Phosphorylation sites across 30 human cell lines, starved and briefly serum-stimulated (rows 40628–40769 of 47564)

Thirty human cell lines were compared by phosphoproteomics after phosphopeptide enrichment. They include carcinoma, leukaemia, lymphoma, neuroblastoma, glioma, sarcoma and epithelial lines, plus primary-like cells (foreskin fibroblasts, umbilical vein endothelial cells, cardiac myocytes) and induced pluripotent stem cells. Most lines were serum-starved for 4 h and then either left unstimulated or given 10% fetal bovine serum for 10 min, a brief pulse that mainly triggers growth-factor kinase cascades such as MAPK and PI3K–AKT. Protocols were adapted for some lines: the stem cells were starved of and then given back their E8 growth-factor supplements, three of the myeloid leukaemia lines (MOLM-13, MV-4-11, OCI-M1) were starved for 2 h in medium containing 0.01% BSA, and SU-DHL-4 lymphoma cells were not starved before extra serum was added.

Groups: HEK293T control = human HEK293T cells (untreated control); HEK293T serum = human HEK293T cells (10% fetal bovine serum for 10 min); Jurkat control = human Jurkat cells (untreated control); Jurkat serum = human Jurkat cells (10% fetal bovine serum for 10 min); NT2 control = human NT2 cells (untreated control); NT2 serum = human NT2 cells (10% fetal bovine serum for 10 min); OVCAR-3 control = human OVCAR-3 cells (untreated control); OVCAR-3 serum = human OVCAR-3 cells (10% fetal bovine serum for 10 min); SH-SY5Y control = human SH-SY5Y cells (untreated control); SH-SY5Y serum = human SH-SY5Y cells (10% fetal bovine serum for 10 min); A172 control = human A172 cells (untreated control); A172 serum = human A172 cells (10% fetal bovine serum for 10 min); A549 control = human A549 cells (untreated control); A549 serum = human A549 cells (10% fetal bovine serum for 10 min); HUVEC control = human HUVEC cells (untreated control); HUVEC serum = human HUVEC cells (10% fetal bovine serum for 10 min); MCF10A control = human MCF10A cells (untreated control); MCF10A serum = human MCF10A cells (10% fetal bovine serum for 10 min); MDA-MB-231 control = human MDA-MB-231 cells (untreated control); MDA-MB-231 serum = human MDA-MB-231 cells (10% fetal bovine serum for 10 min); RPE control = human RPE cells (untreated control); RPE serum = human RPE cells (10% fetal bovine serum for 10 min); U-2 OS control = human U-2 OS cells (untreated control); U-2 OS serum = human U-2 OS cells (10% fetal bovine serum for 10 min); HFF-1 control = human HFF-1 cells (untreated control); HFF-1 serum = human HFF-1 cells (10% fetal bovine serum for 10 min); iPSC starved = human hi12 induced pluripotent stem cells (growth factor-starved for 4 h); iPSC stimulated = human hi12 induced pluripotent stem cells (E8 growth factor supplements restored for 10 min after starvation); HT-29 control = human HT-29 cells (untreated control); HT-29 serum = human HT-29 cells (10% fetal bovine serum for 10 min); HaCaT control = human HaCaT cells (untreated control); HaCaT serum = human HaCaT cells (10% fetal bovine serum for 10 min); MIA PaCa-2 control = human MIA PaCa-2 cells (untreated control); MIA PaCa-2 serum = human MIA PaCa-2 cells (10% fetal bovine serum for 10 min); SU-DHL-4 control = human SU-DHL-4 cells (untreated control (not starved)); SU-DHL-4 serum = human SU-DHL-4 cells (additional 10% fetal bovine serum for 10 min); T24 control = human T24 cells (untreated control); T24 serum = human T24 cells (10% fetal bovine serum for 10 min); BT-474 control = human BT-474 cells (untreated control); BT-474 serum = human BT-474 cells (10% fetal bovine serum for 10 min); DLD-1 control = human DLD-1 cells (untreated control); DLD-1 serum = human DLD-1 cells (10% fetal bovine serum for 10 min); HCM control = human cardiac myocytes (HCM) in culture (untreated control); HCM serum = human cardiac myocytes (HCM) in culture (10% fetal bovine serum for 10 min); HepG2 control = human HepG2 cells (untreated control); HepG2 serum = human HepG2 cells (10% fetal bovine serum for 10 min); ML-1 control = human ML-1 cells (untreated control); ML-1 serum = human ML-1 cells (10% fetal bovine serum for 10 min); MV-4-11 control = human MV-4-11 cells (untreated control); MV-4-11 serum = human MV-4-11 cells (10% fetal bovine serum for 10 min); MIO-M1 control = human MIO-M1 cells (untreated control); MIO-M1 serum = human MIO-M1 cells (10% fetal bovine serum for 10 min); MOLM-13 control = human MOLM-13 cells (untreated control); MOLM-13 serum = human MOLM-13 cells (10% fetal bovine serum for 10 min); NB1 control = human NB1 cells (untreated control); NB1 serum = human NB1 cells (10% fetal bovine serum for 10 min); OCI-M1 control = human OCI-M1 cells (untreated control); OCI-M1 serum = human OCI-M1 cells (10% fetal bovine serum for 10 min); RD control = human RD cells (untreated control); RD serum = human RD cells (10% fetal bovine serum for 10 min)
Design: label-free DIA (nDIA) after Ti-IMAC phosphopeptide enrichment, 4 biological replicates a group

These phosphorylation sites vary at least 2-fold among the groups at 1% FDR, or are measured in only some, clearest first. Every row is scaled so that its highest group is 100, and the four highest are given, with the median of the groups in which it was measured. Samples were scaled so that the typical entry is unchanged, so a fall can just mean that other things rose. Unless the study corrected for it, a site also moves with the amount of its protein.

SLC38A1 T54 [Q9H2H9]	HEK293T control (100), Jurkat control (77), HEK293T serum (58), MIO-M1 serum (9), median of 6 (9)
ENAH S485 [Q8N8S7]	OVCAR-3 control (100), OVCAR-3 serum (5)
LRCH3 S707 [Q96II8]	OCI-M1 serum (100), OCI-M1 control (66), OVCAR-3 serum (12), OVCAR-3 control (10)
DNAJC14 S516 [Q6Y2X3]	Jurkat control (100), Jurkat serum (61), SH-SY5Y serum (26), SH-SY5Y control (24), median of 6 (24)
NUP43 T333 [Q8NFH3]	A549 control (100), MCF10A control (32), HepG2 serum (23), MCF10A serum (10), median of 8 (8)
APBB2 T339 [Q92870]	U-2 OS control (100), HUVEC serum (59), HUVEC control (31), U-2 OS serum (7)
EPHA2 T774 [P29317]	MIA PaCa-2 control (100), HUVEC serum (59), MIA PaCa-2 serum (56), HUVEC control (4)
DMTN S18 [Q08495]	SH-SY5Y serum (100), SH-SY5Y control (5)
UBTF T9 [P17480]	ML-1 control (100), Jurkat serum (86), HUVEC control (81), Jurkat control (69), median of 32 (41)
EXO1 Y375 [Q9UQ84]	OVCAR-3 serum (100), OVCAR-3 control (73), RD serum (46), NB1 serum (29), median of 10 (22)
UGDH S40 [O60701]	HepG2 serum (100), HepG2 control (95), A549 control (36), A549 serum (17), median of 6 (17)
PDCD6IP S423 [Q8WUM4]	MV-4-11 serum (100), SU-DHL-4 control (24), SU-DHL-4 serum (11), MV-4-11 control (2)
PDCD2L S229 [Q9BRP1]	A549 serum (100), A549 control (27), NB1 serum (23), NB1 control (7)
SECISBP2L S851 [Q93073]	MCF10A serum (100), HaCaT serum (27), HaCaT control (13), MCF10A control (3)
RIPOR3 S340 [Q96MK2]	T24 control (100), HFF-1 serum (22), T24 serum (22), OCI-M1 control (18), median of 6 (18)
KIF2C S551 [Q99661]	MOLM-13 serum (100), OCI-M1 serum (74), OCI-M1 control (67), MOLM-13 control (56), median of 10 (35)
TNRC6A S1884 [Q8NDV7]	HCM control (100), HT-29 control (26), HT-29 serum (21), HCM serum (7)
CSTPP1 S288 [Q9H6J7]	A172 control (100), SH-SY5Y serum (97), MIO-M1 serum (85), SH-SY5Y control (72), median of 10 (21)
SETD1A S915 [O15047]	Jurkat control (100), Jurkat serum (3)
TNFRSF11A S463 [Q9Y6Q6]	NT2 serum (100), MDA-MB-231 control (68), MDA-MB-231 serum (67), NT2 control (61), median of 14 (21)
MCF2L T992 [O15068]	NB1 serum (100), NB1 control (61), SU-DHL-4 control (20), SU-DHL-4 serum (4)
STK33 S46 [Q9BYT3]	MDA-MB-231 serum (100), MDA-MB-231 control (5)
WDR72 S1053 [Q3MJ13]	A549 serum (100), A549 control (49), ML-1 serum (38), ML-1 control (14)
KIFBP T292 [Q96EK5]	OCI-M1 control (100), OCI-M1 serum (77), MDA-MB-231 serum (75), MOLM-13 serum (50), median of 8 (46)
PDLIM3 S93 [Q53GG5]	RD control (100), RD serum (89), HUVEC serum (27), HUVEC control (11), median of 6 (11)
RAB13 T49 [P51153]	HCM serum (100), RD control (52), HCM control (43), RD serum (28), median of 8 (26)
LIMA1 S61 [Q9UHB6]	HaCaT serum (100), T24 control (32), HT-29 serum (20), HT-29 control (17), median of 6 (17)
SUPT6H T329 [Q7KZ85]	DLD-1 serum (100), DLD-1 control (3)
OTULIN T20 [Q96BN8]	OVCAR-3 serum (100), OVCAR-3 control (5)
DTL S697 [Q9NZJ0]	U-2 OS control (100), U-2 OS serum (95), ML-1 control (50), ML-1 serum (42), median of 8 (34)
AKAP13 S438 [Q12802]	ML-1 control (100), ML-1 serum (69), SU-DHL-4 serum (61), HaCaT serum (56), median of 16 (14)
PDIA3 Y454 [P30101]	MOLM-13 control (100), MOLM-13 serum (3)
HERC1 S2578 [Q15751]	OCI-M1 serum (100), HaCaT serum (53), DLD-1 control (38), HaCaT control (38), median of 10 (18)
EPS8 S298 [Q12929]	MCF10A serum (100), DLD-1 control (78), MCF10A control (36), DLD-1 serum (15), median of 6 (15)
VPS13D S4388 [Q5THJ4]	A549 serum (100), A549 control (83), U-2 OS control (42), U-2 OS serum (29), median of 8 (17)
KIF26B S1115 [Q2KJY2]	NB1 control (100), SH-SY5Y control (31), NB1 serum (11), SH-SY5Y serum (5)
KDM2B S1018 [Q8NHM5]	NT2 control (100), NT2 serum (54), MV-4-11 control (34), SU-DHL-4 control (31), median of 8 (27)
OTUD7B S464 [Q6GQQ9]	T24 serum (100), OVCAR-3 serum (89), OVCAR-3 control (82), MIA PaCa-2 control (77), median of 8 (47)
KCNAB2 S112 [Q13303]	SU-DHL-4 control (100), ML-1 control (77), SU-DHL-4 serum (64), ML-1 serum (48), median of 8 (41)
BTBD7 Y946 [Q9P203]	NB1 serum (100), NB1 control (10), HFF-1 control (8), HFF-1 serum (2)
THRAP3 S928 [Q9Y2W1]	U-2 OS serum (100), Jurkat control (22), MDA-MB-231 control (17), Jurkat serum (11), median of 6 (11)
SEC13 S166 [P55735]	ML-1 serum (100), MIO-M1 serum (69), DLD-1 serum (48), MCF10A control (39), median of 10 (36)
ADGRL2 S1233 [O95490]	SH-SY5Y control (100), SH-SY5Y serum (89), HCM serum (32), HCM control (7)
BABAM2 S350 [Q9NXR7]	A549 serum (100), A549 control (27), T24 control (9), T24 serum (4)
PDZRN3 S898 [Q9UPQ7]	HCM control (100), HFF-1 control (90), MIO-M1 control (74), HFF-1 serum (26), median of 6 (26)
RAVER1 T8 [Q8IY67]	MDA-MB-231 serum (100), BT-474 serum (77), OVCAR-3 control (77), MDA-MB-231 control (38), median of 10 (29)
NSF S339 [P46459]	MOLM-13 control (100), MOLM-13 serum (61), SU-DHL-4 control (42), NB1 control (13), median of 8 (10)
NKX6-1 S361 [P78426]	HEK293T control (100), HEK293T serum (92), OVCAR-3 serum (13), OVCAR-3 control (11)
FOXK2 T648 [Q01167]	NB1 control (100), BT-474 control (88), NB1 serum (85), HepG2 control (55), median of 16 (44)
CGN S1086 [Q9P2M7]	HaCaT control (100), HT-29 serum (90), HT-29 control (70), HEK293T control (67), median of 10 (41)
BAG6 S722 [P46379]	SH-SY5Y serum (100), SH-SY5Y control (4)
ARHGAP6 S2 [O43182]	SH-SY5Y control (100), SH-SY5Y serum (4)
NFIB S63 [O00712]	DLD-1 control (100), DLD-1 serum (83), RPE serum (7), RPE control (3)
GPC4 S357 [O75487]	iPSC stimulated (100), U-2 OS serum (28), iPSC starved (22), U-2 OS control (4)
GTPBP2 S222 [Q9BX10]	HepG2 serum (100), HepG2 control (83), RD control (31), RD serum (23), median of 6 (23)
EIF4A2 S79 [Q14240]	U-2 OS control (100), U-2 OS serum (5)
PRR15 S4 [Q8IV56]	HaCaT control (100), BT-474 serum (98), HUVEC serum (94), BT-474 control (61), median of 6 (61)
MICAL3 T1176 [Q7RTP6]	OVCAR-3 control (100), OVCAR-3 serum (6)
ANXA1 T101 [P04083]	HFF-1 serum (100), HFF-1 control (86), MCF10A control (42), ML-1 control (38), median of 16 (22)
LIFR S1077 [P42702]	HCM serum (100), NB1 serum (76), NB1 control (72), HCM control (65), median of 6 (65)
RPL13A S67 [P40429]	MOLM-13 control (100), MOLM-13 serum (88), SU-DHL-4 control (25), MV-4-11 serum (23), median of 6 (23)
MCM5 S693 [P33992]	MOLM-13 serum (100), MOLM-13 control (71), OCI-M1 control (38), OCI-M1 serum (35), median of 10 (15)
FGD5 T660 [Q6ZNL6]	HUVEC serum (100), HUVEC control (52), NT2 control (13), NT2 serum (7)
DIDO1 S1840 [Q9BTC0]	HaCaT serum (100), OVCAR-3 serum (11), HaCaT control (8), OVCAR-3 control (3)
KMT2C S3080 [Q8NEZ4]	MCF10A serum (100), MCF10A control (7)
IGF2BP3 S576 [O00425]	SU-DHL-4 serum (100), iPSC stimulated (97), iPSC starved (96), SU-DHL-4 control (56), median of 8 (47)
DDX3X S614 [O00571]	HEK293T control (100), HEK293T serum (63), MIA PaCa-2 serum (25), MIA PaCa-2 control (3)
SPART S524 [Q8N0X7]	HCM control (100), HCM serum (98), MOLM-13 serum (12), MOLM-13 control (7)
NHS S1062 [Q6T4R5]	HCM control (100), T24 control (71), HCM serum (41), MDA-MB-231 serum (27), median of 6 (27)
ZBTB3 Y283 [Q9H5J0]	iPSC stimulated (100), iPSC starved (97), HaCaT serum (81), NT2 serum (75), median of 12 (36)
KRT5 T24 [P13647]	HaCaT control (100), HaCaT serum (85), MCF10A serum (14), MCF10A control (13)
TNKS1BP1 Y897 [Q9C0C2]	OVCAR-3 serum (100), OVCAR-3 control (77), RPE control (74), RPE serum (27), median of 10 (17)
SZT2 S1276 [Q5T011]	RD serum (100), ML-1 control (62), MOLM-13 control (54), MOLM-13 serum (53), median of 24 (26)
FLG S1508 and/or S3777 [P20930]	OVCAR-3 control (100), OVCAR-3 serum (65), HaCaT control (18), HaCaT serum (14)
SORBS1 S328 [Q9BX66]	HepG2 serum (100), HepG2 control (87), DLD-1 control (60), DLD-1 serum (39), median of 8 (27)
TMCC1 Y417 [O94876]	OVCAR-3 serum (100), OVCAR-3 control (81), A172 control (76), A172 serum (54), median of 6 (54)
GLUL S19 [P15104]	MCF10A control (100), MCF10A serum (71), RD control (14), RD serum (10)
MAGEL2 Y23 [Q9UJ55]	iPSC stimulated (100), iPSC starved (63), U-2 OS control (58), HEK293T control (18), median of 8 (15)
USP31 T810 [Q70CQ4]	HUVEC control (100), HUVEC serum (32), HEK293T serum (28), HEK293T control (6)
SPECC1 S216 [Q5M775]	U-2 OS control (100), U-2 OS serum (6)
NEDD9 Y189 [Q14511]	HepG2 serum (100), HepG2 control (68), A549 control (11), A549 serum (8)
KANK2 Y111 [Q63ZY3]	HFF-1 serum (100), SU-DHL-4 serum (18), HFF-1 control (17), SU-DHL-4 control (4)
PCBP2 S94 [Q15366]	NT2 control (100), iPSC stimulated (33), SH-SY5Y control (32), SH-SY5Y serum (28), median of 8 (27)
RPRD2 S440 [Q5VT52]	HaCaT control (100), HT-29 control (56), HaCaT serum (55), iPSC starved (52), median of 8 (28)
ALS2 T510 [Q96Q42]	HepG2 serum (100), HepG2 control (81), RD control (77), RD serum (72), median of 10 (57)
FXR1 T511 [P51114]	iPSC stimulated (100), U-2 OS serum (32), iPSC starved (23), A172 serum (18), median of 6 (18)
ZDHHC2 S357 [Q9UIJ5]	Jurkat control (100), Jurkat serum (71), MOLM-13 control (33), SU-DHL-4 serum (18), median of 6 (18)
ARHGEF18 S324 [Q6ZSZ5]	MOLM-13 control (100), MOLM-13 serum (70), SU-DHL-4 control (37), SU-DHL-4 serum (5)
ZNF462 Y1049 [Q96JM2]	iPSC stimulated (100), iPSC starved (56), RD control (13), RD serum (5)
MDC1 T1488 [Q14676]	A549 control (100), NT2 control (97), MDA-MB-231 control (61), NT2 serum (53), median of 8 (45)
BAIAP2 S311 [Q9UQB8]	U-2 OS control (100), U-2 OS serum (54), BT-474 serum (18), BT-474 control (18), median of 6 (18)
INF2 S1237 [Q27J81]	HaCaT control (100), HaCaT serum (42), MIA PaCa-2 control (19), T24 serum (10), median of 8 (7)
GMNN S85 [O75496]	HT-29 control (100), NT2 serum (77), NT2 control (49), HepG2 control (46), median of 10 (34)
CSE1L S116 [P55060]	MOLM-13 serum (100), MOLM-13 control (91), BT-474 control (72), BT-474 serum (67), median of 10 (24)
TXLNB T16 [Q8N3L3]	RD serum (100), RD control (88), SU-DHL-4 control (28), SU-DHL-4 serum (3)
ZFHX4 S2358 [Q86UP3]	T24 control (100), T24 serum (72), MIO-M1 control (26), RD control (23), median of 6 (23)
SEC16A S520 [O15027]	HaCaT serum (100), HaCaT control (5)
MED13L S521 [Q71F56]	RD control (100), RD serum (98), iPSC starved (38), iPSC stimulated (7)
CCNE2 S100 [O96020]	MOLM-13 control (100), MOLM-13 serum (45), MV-4-11 serum (21), MV-4-11 control (20), median of 8 (19)
TUBGCP3 S512 [Q96CW5]	MDA-MB-231 control (100), A172 control (31), A172 serum (8), MDA-MB-231 serum (5)
MARK2 T667 [Q7KZI7]	HCM control (100), HCM serum (75), A172 control (38), A172 serum (3)
VHL S80 [P40337]	Jurkat control (100), Jurkat serum (100), OCI-M1 control (31), T24 control (30), median of 8 (23)
FBXO4 T10 [Q9UKT5]	iPSC stimulated (100), iPSC starved (6)
AP1S1 S147 [P61966]	MOLM-13 serum (100), MOLM-13 control (93), BT-474 control (9), BT-474 serum (8)
EPHB4 Y906 [P54760]	MCF10A control (100), MCF10A serum (71), HT-29 control (53), HT-29 serum (46), median of 6 (46)
CDK1 T240 [P06493]	OCI-M1 control (100), SU-DHL-4 serum (28), MOLM-13 control (22), MOLM-13 serum (9), median of 6 (9)
LCP1 T291 [P13796]	MOLM-13 control (100), MOLM-13 serum (97), OCI-M1 control (76), OCI-M1 serum (74), median of 8 (71)
MPLKIP S82 [Q8TAP9]	MOLM-13 serum (100), MIO-M1 serum (81), iPSC stimulated (68), MOLM-13 control (31), median of 8 (17)
CCNT2 S480 [O60583]	NT2 control (100), MCF10A control (55), HepG2 serum (54), HCM serum (54), median of 60 (36)
EGFR Y1138 [P00533]	MCF10A serum (100), MCF10A control (10)
LAD1 S473 [O00515]	DLD-1 control (100), DLD-1 serum (5)
PITX1 S51 [P78337]	SU-DHL-4 serum (100), SU-DHL-4 control (5)
PHC2 T218 [Q8IXK0]	RD control (100), RD serum (78), HCM control (41), HCM serum (16)
PCIF1 S260 [Q9H4Z3]	HepG2 control (100), HepG2 serum (50), MOLM-13 control (8), MOLM-13 serum (7)
ALDOA S336 [P04075]	MV-4-11 serum (100), MV-4-11 control (86), Jurkat control (61), Jurkat serum (41), median of 8 (30)
MAT2B T280 [Q9NZL9]	MDA-MB-231 control (100), MDA-MB-231 serum (5)
MYO1B S893 [O43795]	A549 control (100), A549 serum (41), RD control (28), ML-1 serum (27), median of 6 (27)
BCLAF1 T473 [Q9NYF8]	BT-474 serum (100), ML-1 serum (50), SU-DHL-4 control (32), BT-474 control (25), median of 12 (19)
EIF6 S243 [P56537]	T24 serum (100), HaCaT serum (38), A549 serum (29), HaCaT control (29), median of 12 (17)
NEDD9 S296 [Q14511]	SU-DHL-4 control (100), OVCAR-3 control (99), BT-474 control (66), OVCAR-3 serum (33), median of 8 (21)
PRRC2C S1248 [Q9Y520]	A549 control (100), NT2 control (43), NT2 serum (28), OVCAR-3 serum (22), median of 12 (13)
BAZ1B S240 [Q9UIG0]	MOLM-13 serum (100), MOLM-13 control (76), SU-DHL-4 control (67), SU-DHL-4 serum (65), median of 6 (65)
RNF8 T316 [O76064]	iPSC stimulated (100), NT2 serum (71), iPSC starved (47), NT2 control (29), median of 6 (29)
AKAP12 S565 [Q02952]	RPE control (100), RPE serum (3)
SP4 T599 [Q02446]	SU-DHL-4 serum (100), SU-DHL-4 control (84), Jurkat control (48), SH-SY5Y control (22), median of 6 (22)
ZNF704 Y300 [Q6ZNC4]	iPSC starved (100), iPSC stimulated (24), MCF10A serum (19), MCF10A control (2)
RALGAPA2 S379 [Q2PPJ7]	MOLM-13 control (100), MOLM-13 serum (72), MV-4-11 serum (16), MV-4-11 control (8)
NUSAP1 S215 [Q9BXS6]	U-2 OS serum (100), HaCaT serum (100), MOLM-13 serum (78), MOLM-13 control (66), median of 24 (36)
SLC17A5 T20 [Q9NRA2]	HCM serum (100), HCM control (82), iPSC starved (48), iPSC stimulated (47), median of 12 (27)
FRMD4A S855 [Q9P2Q2]	HUVEC serum (100), A172 serum (68), A172 control (57), MDA-MB-231 control (33), median of 6 (33)
IRAG2 S79 [Q12912]	MOLM-13 control (100), MOLM-13 serum (49), OCI-M1 control (45), SU-DHL-4 control (33), median of 8 (23)
UBXN1 S200 [Q04323]	HFF-1 serum (100), SH-SY5Y control (96), T24 serum (93), T24 control (92), median of 58 (54)
EIF3D Y318 [O15371]	MV-4-11 serum (100), MV-4-11 control (86), SU-DHL-4 control (38), MOLM-13 control (38), median of 8 (33)
GANAB S187 [Q14697]	T24 serum (100), OCI-M1 control (27), T24 control (16), OCI-M1 serum (3)
SIPA1L3 T296 [O60292]	A549 control (100), A549 serum (45), MDA-MB-231 serum (25), HT-29 control (18), median of 14 (13)
SYN3 S470 [O14994]	MCF10A serum (100), MCF10A control (43), HepG2 serum (15), HepG2 control (6)
GTF2F2 S87 [P13984]	A172 serum (100), iPSC stimulated (87), A172 control (11), iPSC starved (4)
WIPI1 Y381 [Q5MNZ9]	ML-1 serum (100), HepG2 serum (49), HUVEC control (22), HepG2 control (22), median of 10 (9)
KMT2D S2155 [O14686]	MV-4-11 serum (100), HT-29 control (99), NT2 serum (97), NB1 control (45), median of 16 (23)
TUT4 S156 [Q5TAX3]	T24 serum (100), OVCAR-3 serum (9), OVCAR-3 control (8), T24 control (4)
RAB11FIP1 S450 [Q6WKZ4]	HT-29 control (100), HT-29 serum (86), DLD-1 serum (67), DLD-1 control (55), median of 12 (38)
ABL2 S311 [P42684]	HEK293T control (100), HEK293T serum (81), HepG2 serum (70), HepG2 control (58), median of 6 (58)